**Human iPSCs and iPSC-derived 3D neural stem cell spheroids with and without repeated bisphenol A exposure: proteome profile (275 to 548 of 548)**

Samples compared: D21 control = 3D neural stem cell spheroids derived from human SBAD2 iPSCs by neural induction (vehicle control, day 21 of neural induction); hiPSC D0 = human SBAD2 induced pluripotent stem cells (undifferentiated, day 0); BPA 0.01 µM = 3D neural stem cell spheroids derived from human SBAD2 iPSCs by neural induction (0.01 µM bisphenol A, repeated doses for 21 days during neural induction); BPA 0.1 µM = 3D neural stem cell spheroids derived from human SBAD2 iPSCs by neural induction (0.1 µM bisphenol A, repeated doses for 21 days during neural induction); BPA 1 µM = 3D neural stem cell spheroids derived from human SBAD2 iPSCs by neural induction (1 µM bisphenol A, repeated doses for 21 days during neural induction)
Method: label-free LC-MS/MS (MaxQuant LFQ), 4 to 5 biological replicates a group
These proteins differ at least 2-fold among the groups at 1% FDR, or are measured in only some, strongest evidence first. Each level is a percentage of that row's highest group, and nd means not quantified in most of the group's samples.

Gene name	Accession	Protein	D21 control	hiPSC D0	BPA 0.01 µM	BPA 0.1 µM	BPA 1 µM
GLS	O94925	Glutaminase kidney isoform, mitochondrial	nd	100	nd	24	nd
RPL32	P62910	Large ribosomal subunit protein eL32	49	100	49	54	56
HK2	P52789	Hexokinase-2	48	100	49	43	46
RPL29	P47914	Large ribosomal subunit protein eL29	35	100	38	48	56
WDR36	Q8NI36	WD repeat-containing protein 36	25	100	50	40	38
METAP1	P53582	Methionine aminopeptidase 1	47	100	50	46	45
UGDH	O60701	UDP-glucose 6-dehydrogenase	91	48	98	100	96
SND1	Q7KZF4	Staphylococcal nuclease domain-containing protein 1	45	100	48	49	51
H2BC21/H2BC3/H2BC17/…	Q16778	Histone H2B type 2-E	86	29	92	100	96
PDCD11	Q14690	Protein RRP5 homolog	nd	100	37	nd	20
PGLS	O95336	6-phosphogluconolactonase	100	45	100	97	99
CENPV	Q7Z7K6	Centromere protein V	96	41	91	91	100
SFXN1	Q9H9B4	Sideroflexin-1	97	45	100	97	92
GAR1	Q9NY12	H/ACA ribonucleoprotein complex subunit 1	34	100	35	39	nd
UNC119B	A6NIH7	Protein unc-119 homolog B	87	35	100	94	100
RPL15	P61313	Large ribosomal subunit protein eL15	45	100	40	44	41
MAPK1	P28482	Mitogen-activated protein kinase 1	100	39	100	94	91
ACADM	P11310	Medium-chain specific acyl-CoA dehydrogenase, mitochondrial	94	44	96	95	100
RALY	Q9UKM9	RNA-binding protein Raly	94	46	100	98	99
RPS4X	P62701	Small ribosomal subunit protein eS4, X isoform	42	100	50	50	51
ENO2	P09104	Gamma-enolase	100	35	77	67	66
NIPSNAP1	Q9BPW8	Protein NipSnap homolog 1	92	40	100	93	84
NACC1	Q96RE7	Nucleus accumbens-associated protein 1	42	100	46	49	49
DYNLL2	Q96FJ2	Dynein light chain 2, cytoplasmic	96	42	99	100	81
SUGP2	Q8IX01	SURP and G-patch domain-containing protein 2	99	35	100	85	92
AKR1B1	P15121	Aldo-keto reductase family 1 member B1	100	47	85	94	91
MACROH2A1	O75367	Core histone macro-H2A.1	100	35	91	73	84
NPM1	P06748	Nucleophosmin	48	100	51	59	61
ALDH3A2	P51648	Aldehyde dehydrogenase family 3 member A2	98	41	94	100	95
KLC1	Q07866	Kinesin light chain 1	100	48	92	97	88
PSME3	P61289	Proteasome activator complex subunit 3	53	100	51	49	55
LMNB1	P20700	Lamin-B1	100	47	91	96	94
TMEM165	Q9HC07	Putative divalent cation/proton antiporter TMEM165	nd	100	32	33	nd
ACSL3	O95573	Fatty acid CoA ligase Acsl3	44	100	47	50	49
ALDOA	P04075	Fructose-bisphosphate aldolase A	55	100	38	34	32
LIN28A	Q9H9Z2	Protein lin-28 homolog A	39	100	47	49	45
GARS1	P41250	Glycine--tRNA ligase	44	100	51	49	52
MYH9	P35579	Myosin-9	50	100	54	58	53
HSPD1	P10809	60 kDa heat shock protein, mitochondrial	47	100	52	55	58
OGA	O60502	Protein O-GlcNAcase	90	37	96	86	100
FAM3C	Q92520	Protein FAM3C	40	100	40	37	nd
RPS5	P46782	Small ribosomal subunit protein uS7	35	100	39	43	49
DDX47	Q9H0S4	Probable ATP-dependent RNA helicase DDX47	37	100	33	34	32
RPS28	P62857	Small ribosomal subunit protein eS28	44	100	49	43	49
TSR1	Q2NL82	Pre-rRNA-processing protein TSR1 homolog	32	100	39	24	26
LBR	Q14739	Delta(14)-sterol reductase LBR	88	43	100	83	85
RDX	P35241	Radixin	100	50	91	93	90
HDGF	P51858	Hepatoma-derived growth factor	100	45	84	87	84
FKBP10	Q96AY3	Peptidyl-prolyl cis-trans isomerase FKBP10	96	49	96	100	92
ACP1	P24666	Low molecular weight phosphotyrosine protein phosphatase	94	49	94	100	100
XPNPEP1	Q9NQW7	Xaa-Pro aminopeptidase 1	100	48	99	93	100
GNAS	Q5JWF2	Guanine nucleotide-binding protein G(s) subunit alpha isoforms XLas	100	40	77	81	75
MAP4	P27816	Microtubule-associated protein 4	52	100	45	46	46
NOC2L	Q9Y3T9	Nucleolar complex protein 2 homolog	41	100	49	44	46
NUDCD1	Q96RS6	NudC domain-containing protein 1	47	100	51	51	46
BSG	P35613	Basigin	52	100	49	52	48
HSPE1	P61604	10 kDa heat shock protein, mitochondrial	50	100	50	49	55
UBE2K	P61086	Ubiquitin-conjugating enzyme E2 K	39	100	38	37	38
PDE12	Q6L8Q7	2',5'-phosphodiesterase 12	45	100	47	34	48
USP9X	Q93008	Ubiquitin carboxyl-terminal hydrolase 9X	42	100	44	45	45
CBX5	P45973	Chromobox protein homolog 5	86	46	81	100	80
PYCR2	Q96C36	Pyrroline-5-carboxylate reductase 2	50	100	53	50	46
RRP12	Q5JTH9	RRP12-like protein	nd	100	40	43	48
BASP1	P80723	Brain acid soluble protein 1	100	42	85	86	82
LRPPRC	P42704	Leucine-rich PPR motif-containing protein, mitochondrial	47	100	56	59	58
HMGA1	P17096	High mobility group protein HMG-I/HMG-Y	35	100	45	49	48
KIF1A	Q12756	Kinesin-like protein KIF1A	48	100	31	nd	nd
PDCD6	O75340	Programmed cell death protein 6	100	50	92	88	91
CSK	P41240	Tyrosine-protein kinase CSK	90	44	93	89	100
RPS16	P62249	Small ribosomal subunit protein uS9	41	100	51	49	52
PGM2L1	Q6PCE3	Glucose 1,6-bisphosphate synthase	51	100	44	31	43
TMSB10	P63313	Thymosin beta-10	92	37	100	93	97
MFGE8	Q08431	Lactadherin	37	100	nd	46	48
EIF5A/EIF5AL1/EIF5A2	P63241	Eukaryotic translation initiation factor 5A-1	53	100	50	53	47
GLUD1/GLUD2	P00367	Glutamate dehydrogenase 1, mitochondrial	91	49	96	100	99
RPL30	P62888	Large ribosomal subunit protein eL30	50	100	54	55	55
SALL4	Q9UJQ4	Sal-like protein 4	47	100	55	52	58
RPRD1B	Q9NQG5	Regulation of nuclear pre-mRNA domain-containing protein 1B	100	38	86	89	89
RCN2	Q14257	Reticulocalbin-2	100	49	90	96	91
ECI1	P42126	Enoyl-CoA delta isomerase 1, mitochondrial	91	48	98	92	100
ALDH16A1	Q8IZ83	Aldehyde dehydrogenase family 16 member A1	96	46	100	93	100
TJP1	Q07157	Tight junction protein 1	61	100	57	56	49
RSF1	Q96T23	Remodeling and spacing factor 1	84	47	86	94	100
GULP1	Q9UBP9	PTB domain-containing engulfment adapter protein 1	nd	100	37	nd	nd
GSN	P06396	Gelsolin	100	48	87	86	85
CLPTM1	O96005	Putative lipid scramblase CLPTM1	nd	100	54	nd	32
GTPBP4	Q9BZE4	GTP-binding protein 4	nd	100	nd	30	nd
WDHD1	O75717	WD repeat and HMG-box DNA-binding protein 1	46	100	54	62	59
EEF1B2	P24534	Elongation factor 1-beta	48	100	51	53	52
EMG1	Q92979	Ribosomal RNA small subunit methyltransferase NEP1	38	100	49	34	42
TBL3	Q12788	Transducin beta-like protein 3	29	100	24	29	34
APP	P05067	Amyloid-beta precursor protein	34	100	46	49	37
LPCAT1	Q8NF37	Lysophosphatidylcholine acyltransferase 1	46	100	37	36	38
DHFR	P00374	Dihydrofolate reductase	77	38	99	100	94
ABRACL	Q9P1F3	Costars family protein ABRACL	39	100	45	38	37
MIX23	Q4VC31	Protein MIX23	49	100	51	46	51
NOMO1	Q15155	BOS complex subunit NOMO1	45	100	49	48	56
NDUFA4	O00483	Cytochrome c oxidase subunit NDUFA4	41	100	41	48	46
PTMA	P06454	Prothymosin alpha	51	100	49	45	41
SAMHD1	Q9Y3Z3	Deoxynucleoside triphosphate triphosphohydrolase SAMHD1	nd	100	39	45	50
IDH3A	P50213	Isocitrate dehydrogenase [NAD] subunit alpha, mitochondrial	37	100	48	60	66
GGH	Q92820	Gamma-glutamyl hydrolase	100	34	73	62	63
CPVL	Q9H3G5	Probable serine carboxypeptidase CPVL	94	45	92	100	87
CLASP1	Q7Z460	CLIP-associating protein 1	99	50	89	100	100
SEPTIN8	Q92599	Septin-8	98	37	96	100	99
HEXA	P06865	Beta-hexosaminidase subunit alpha	100	39	85	88	81
CLINT1	Q14677	Clathrin interactor 1	60	100	46	61	43
COLGALT1	Q8NBJ5	Procollagen galactosyltransferase 1	85	35	100	95	97
TNKS1BP1	Q9C0C2	182 kDa tankyrase-1-binding protein	61	100	54	41	48
GNAO1	P09471	Guanine nucleotide-binding protein G(o) subunit alpha	100	49	93	99	97
NHERF1	O14745	Na(+)/H(+) exchange regulatory cofactor NHE-RF1	59	100	47	48	49
DNTTIP2	Q5QJE6	Deoxynucleotidyltransferase terminal-interacting protein 2	52	100	44	50	54
MAN2B1	O00754	Lysosomal alpha-mannosidase	100	46	84	86	97
COTL1	Q14019	Coactosin-like protein	100	39	68	67	66
H2BC14/H2BC15/H2BC9/…	Q99879	Histone H2B type 1-M	79	47	84	90	100
HEXB	P07686	Beta-hexosaminidase subunit beta	100	46	76	80	77
GRSF1	Q12849	G-rich sequence factor 1	46	100	50	46	55
CYP51A1	Q16850	Lanosterol 14-alpha demethylase	38	100	31	nd	nd
STK26	Q9P289	Serine/threonine-protein kinase 26	46	100	55	51	53
TBCA	O75347	Tubulin-specific chaperone A	58	100	50	54	52
ABI2	Q9NYB9	Abl interactor 2	93	48	95	91	100
MRTO4	Q9UKD2	mRNA turnover protein 4 homolog	43	100	49	45	44
EIF2S2	P20042	Eukaryotic translation initiation factor 2 subunit 2	44	100	44	45	46
ASNS	P08243	Asparagine synthetase [glutamine-hydrolyzing]	30	100	41	43	39
SACM1L	Q9NTJ5	Phosphatidylinositol-3-phosphatase SAC1	47	100	62	57	59
PPP1R12A	O14974	Protein phosphatase 1 regulatory subunit 12A	45	100	40	54	37
TMSB4X	P62328	Thymosin beta-4	100	47	84	86	78
CD59	P13987	CD59 glycoprotein	94	50	100	98	92
INS/INS-IGF2	P01308	Insulin	39	nd	76	79	100
NT5DC1	Q5TFE4	5'-nucleotidase domain-containing protein 1	nd	100	nd	41	nd
STMN1	P16949	Stathmin	100	36	64	67	68
TPP1	O14773	Tripeptidyl-peptidase 1	100	47	77	74	83
NDUFAB1	O14561	Acyl carrier protein, mitochondrial	63	100	40	41	27
ESD	P10768	S-formylglutathione hydrolase	100	38	73	71	70
TOP2A	P11388	DNA topoisomerase 2-alpha	41	100	42	41	47
PGAM1	P18669	Phosphoglycerate mutase 1	69	100	49	47	43
VAC14	Q08AM6	Protein VAC14 homolog	86	50	91	100	100
SH3BGRL3	Q9H299	SH3 domain-binding glutamic acid-rich-like protein 3	100	38	73	86	85
FERMT2	Q96AC1	Fermitin family homolog 2	49	100	48	45	49
TMA7	Q9Y2S6	Translation machinery-associated protein 7	56	100	57	46	56
MGST1	P10620	Microsomal glutathione S-transferase 1	nd	100	nd	35	nd
PXN	P49023	Paxillin	43	100	nd	nd	46
HIP1	O00291	Huntingtin-interacting protein 1	98	48	91	91	100
ARL6IP5	O75915	PRA1 family protein 3	100	43	94	93	91
CLUH	O75153	Clustered mitochondria protein homolog	53	100	nd	38	nd
ACACA	Q13085	Acetyl-CoA carboxylase 1	48	100	52	57	55
MRPS27	Q92552	Small ribosomal subunit protein mS27	44	100	49	54	53
VAT1L	Q9HCJ6	Synaptic vesicle membrane protein VAT-1 homolog-like	100	46	76	73	78
ANXA11	P50995	Annexin A11	39	100	45	47	45
FDXR	P22570	NADPH:adrenodoxin oxidoreductase, mitochondrial	74	47	96	94	100
DDX39A	O00148	ATP-dependent RNA helicase DDX39A	53	100	46	62	62
DBI	P07108	Acyl-CoA-binding protein	52	100	61	52	40
H1-2	P16403	Histone H1.2	38	31	43	36	100
MAP2K2	P36507	Dual specificity mitogen-activated protein kinase kinase 2	100	46	92	99	92
LAMP2	P13473	Lysosome-associated membrane glycoprotein 2	98	40	100	82	68
SOD1	P00441	Superoxide dismutase [Cu-Zn]	100	50	93	94	99
PEA15	Q15121	Astrocytic phosphoprotein PEA-15	97	47	100	97	86
GRN	P28799	Progranulin	87	50	100	95	94
CCDC6	Q16204	Coiled-coil domain-containing protein 6	58	100	58	49	63
RRM2	P31350	Ribonucleoside-diphosphate reductase subunit M2	39	100	43	43	53
TIMM8B	Q9Y5J9	Mitochondrial import inner membrane translocase subunit Tim8 B	49	100	55	59	64
PPP1R7	Q15435	Protein phosphatase 1 regulatory subunit 7	100	49	92	92	85
NCLN	Q969V3	BOS complex subunit NCLN	51	100	57	44	62
PTPRF	P10586	Receptor-type tyrosine-protein phosphatase F	100	nd	51	60	45
KNOP1	Q1ED39	Lysine-rich nucleolar protein 1	nd	100	nd	nd	46
SNRPD1	P62314	Small nuclear ribonucleoprotein Sm D1	76	100	51	46	49
TUBB	P07437	Tubulin beta chain	100	46	79	83	82
PUS7	Q96PZ0	Pseudouridylate synthase 7 homolog	51	100	57	62	45
BANF1	O75531	Barrier-to-autointegration factor	54	57	48	93	100
GPD2	P43304	Glycerol-3-phosphate dehydrogenase, mitochondrial	91	49	100	98	89
NOL11	Q9H8H0	Nucleolar protein 11	nd	100	nd	46	nd
TMEM33	P57088	Transmembrane protein 33	53	100	49	53	46
GPC4	O75487	Glypican-4	80	100	34	35	40
CCNB1	P14635	G2/mitotic-specific cyclin-B1	42	100	54	54	52
NUP153	P49790	Nuclear pore complex protein Nup153	62	100	nd	67	46
PLEC	Q15149	Plectin	77	100	49	48	57
ARPC1B	O15143	Actin-related protein 2/3 complex subunit 1B	nd	100	47	nd	49
HLA-A	P04439	HLA class I histocompatibility antigen, A alpha chain	nd	100	46	nd	65
ATP6V1C1	P21283	V-type proton ATPase subunit C 1	57	100	56	48	53
PSPH	P78330	Phosphoserine phosphatase	49	100	56	48	47
WDR74	Q6RFH5	WD repeat-containing protein 74	nd	100	nd	44	54
PRXL2A	Q9BRX8	Peroxiredoxin-like 2A	100	37	80	62	76
GRPEL1	Q9HAV7	GrpE protein homolog 1, mitochondrial	50	100	55	nd	45
SCLY	Q96I15	Selenocysteine lyase	nd	100	nd	45	58
DECR1	Q16698	2,4-dienoyl-CoA reductase [(3E)-enoyl-CoA-producing], mitochondrial	100	47	90	81	91
PARN	O95453	Poly(A)-specific ribonuclease PARN	nd	100	40	57	59
GEMIN5	Q8TEQ6	Gem-associated protein 5	58	100	59	53	49
ASH2L	Q9UBL3	Set1/Ash2 histone methyltransferase complex subunit ASH2	49	100	49	56	46
PMM2	O15305	Phosphomannomutase 2	nd	100	nd	46	nd
GEMIN4	P57678	Gem-associated protein 4	nd	100	49	52	59
DHX36	Q9H2U1	ATP-dependent DNA/RNA helicase DHX36	63	100	57	57	40
TPM3	P06753	Tropomyosin alpha-3 chain	67	100	64	62	47
ENO1	P06733	Alpha-enolase	81	100	56	50	51
WLS	Q5T9L3	Protein wntless homolog	100	nd	32	52	55
GPI	P06744	Glucose-6-phosphate isomerase	71	100	54	53	50
CZIB	Q9NWV4	CXXC motif containing zinc binding protein	100	46	95	76	73
LIMA1	Q9UHB6	LIM domain and actin-binding protein 1	47	100	nd	59	nd
OPA1	O60313	Dynamin-like GTPase OPA1, mitochondrial	68	100	65	64	49
LSR	Q86X29	Lipolysis-stimulated lipoprotein receptor	nd	100	nd	49	nd
CPNE1	Q99829	Copine-1	100	44	93	84	81
HSPBP1	Q9NZL4	Hsp70-binding protein 1	nd	100	46	51	nd
TOP1	P11387	DNA topoisomerase 1	45	100	55	53	51
CRIP2	P52943	Cysteine-rich protein 2	100	nd	46	63	71
SFRP2	Q96HF1	Secreted frizzled-related protein 2	55	nd	70	86	100
PRSS23	O95084	Serine protease 23	56	nd	90	100	93
WNT8B	Q93098	Protein Wnt-8b	100	nd	46	55	65
RAB8B	Q92930	Ras-related protein Rab-8B	66	nd	87	94	100
ARMCX3	Q9UH62	Armadillo repeat-containing X-linked protein 3	60	nd	97	90	100
SMOC1	Q9H4F8	SPARC-related modular calcium-binding protein 1	74	nd	100	97	89
CD99	P14209	CD99 antigen	80	nd	100	82	68
RUFY3	Q7L099	Protein RUFY3	100	nd	75	78	73
CDH2	P19022	Cadherin-2	100	nd	72	74	74
MFAP2	P55001	Microfibrillar-associated protein 2	75	nd	85	100	91
FGFBP3	Q8TAT2	Fibroblast growth factor-binding protein 3	77	nd	90	99	100
SFRP1	Q8N474	Secreted frizzled-related protein 1	67	nd	100	90	78
TAGLN3	Q9UI15	Transgelin-3	100	nd	82	78	78
NDUFS4	O43181	NADH dehydrogenase [ubiquinone] iron-sulfur protein 4, mitochondrial	nd	100	83	nd	nd
NEFM	P07197	Neurofilament medium polypeptide	100	nd	79	81	80
GSTM2	P28161	Glutathione S-transferase Mu 2	100	nd	86	84	81
SEPTIN3	Q9UH03	Neuronal-specific septin-3	100	nd	88	82	85
ATAT1	Q5SQI0	Alpha-tubulin N-acetyltransferase 1	100	nd	84	82	88
BTBD17	A6NE02	BTB/POZ domain-containing protein 17	100	nd	82	81	85
VCAN	P13611	Versican core protein	100	nd	85	83	92
AHNAK2	Q8IVF2	Protein AHNAK2	100	nd	92	92	87
ATP2B1	P20020	Plasma membrane calcium-transporting ATPase 1	100	nd	95	85	93
WNT5B	Q9H1J7	Protein Wnt-5b	84	nd	94	94	100
TSPAN6	O43657	Tetraspanin-6	82	nd	100	92	93
LZTFL1	Q9NQ48	Leucine zipper transcription factor-like protein 1	100	nd	91	83	83
GSTM3	P21266	Glutathione S-transferase Mu 3	100	nd	96	88	86
CEMIP2	Q9UHN6	Cell surface hyaluronidase CEMIP2	87	nd	85	93	100
EFNB1	P98172	Ephrin-B1	84	nd	100	98	95
MSI1	O43347	RNA-binding protein Musashi homolog 1	98	nd	100	96	88
CAP2	P40123	Adenylyl cyclase-associated protein 2	100	nd	92	87	89
CNTFR	P26992	Ciliary neurotrophic factor receptor subunit alpha	86	nd	94	94	100
SCCPDH	Q8NBX0	Saccharopine dehydrogenase-like oxidoreductase	93	nd	93	91	100
INA	Q16352	Alpha-internexin	100	nd	88	94	98
PDCD4	Q53EL6	Programmed cell death protein 4	100	nd	89	89	89
GAN	Q9H2C0	Gigaxonin	nd	100	94	nd	nd
NCAM1	P13591	Neural cell adhesion molecule 1	100	nd	92	98	98
GPC1	P35052	Glypican-1	92	nd	93	97	100
DCX	O43602	Neuronal migration protein doublecortin	100	nd	99	100	94
SRR	Q9GZT4	Serine racemase	100	nd	100	96	98
CAPN2	P17655	Calpain-2 catalytic subunit	100	nd	96	100	99
LRRFIP1	Q32MZ4	Leucine-rich repeat flightless-interacting protein 1	nd	100	nd	nd	nd
UBAP2	Q5T6F2	Ubiquitin-associated protein 2	nd	100	nd	nd	nd
VSNL1	P62760	Visinin-like protein 1	nd	100	nd	nd	nd
PDLIM1	O00151	PDZ and LIM domain protein 1	nd	100	nd	nd	nd
PTRH2	Q9Y3E5	Peptidyl-tRNA hydrolase 2, mitochondrial	nd	100	nd	nd	nd
TACC3	Q9Y6A5	Transforming acidic coiled-coil-containing protein 3	nd	100	nd	nd	nd
TXLNG	Q9NUQ3	Gamma-taxilin	nd	100	nd	nd	nd
S100A11	P31949	Protein S100-A11	nd	100	nd	nd	nd
CYP2S1	Q96SQ9	Cytochrome P450 2S1	nd	100	nd	nd	nd
CLDN6	P56747	Claudin-6	nd	100	nd	nd	nd
CD2AP	Q9Y5K6	CD2-associated protein	nd	100	nd	nd	nd
ESRP1	Q6NXG1	Epithelial splicing regulatory protein 1	nd	100	nd	nd	nd
POU5F1	Q01860	POU domain, class 5, transcription factor 1	nd	100	nd	nd	nd
BRIX1	Q8TDN6	Ribosome biogenesis protein BRX1 homolog	nd	100	nd	nd	nd
EPCAM	P16422	Epithelial cell adhesion molecule	nd	100	nd	nd	nd
TRH	P20396	Pro-thyrotropin-releasing hormone	100	nd	nd	nd	nd
OCIAD2	Q56VL3	OCIA domain-containing protein 2	nd	100	nd	nd	nd
PLCB3	Q01970	1-phosphatidylinositol 4,5-bisphosphate phosphodiesterase beta-3	nd	100	nd	nd	nd
RBPMS	Q93062	RNA-binding protein with multiple splicing	nd	100	nd	nd	nd
LMNA	P02545	Prelamin-A/C	nd	100	nd	nd	nd
NIFK	Q9BYG3	MKI67 FHA domain-interacting nucleolar phosphoprotein	nd	100	nd	nd	nd
SLC2A3/SLC2A14	P11169	Solute carrier family 2, facilitated glucose transporter member 3	nd	100	nd	nd	nd
NOP16	Q9Y3C1	Nucleolar protein 16	nd	100	nd	nd	nd
FGF2	P09038	Fibroblast growth factor 2	nd	100	nd	nd	nd
RBPMS2	Q6ZRY4	RNA-binding protein with multiple splicing 2	nd	100	nd	nd	nd
CGN	Q9P2M7	Cingulin	nd	100	nd	nd	nd
PSMD5	Q16401	26S proteasome non-ATPase regulatory subunit 5	nd	100	nd	nd	nd
PCK2	Q16822	Phosphoenolpyruvate carboxykinase [GTP], mitochondrial	nd	100	nd	nd	nd
DSG2	Q14126	Desmoglein-2	nd	100	nd	nd	nd
TAGLN	Q01995	Transgelin	nd	100	nd	nd	nd
MT1X	P80297	Metallothionein-1X	nd	100	nd	nd	nd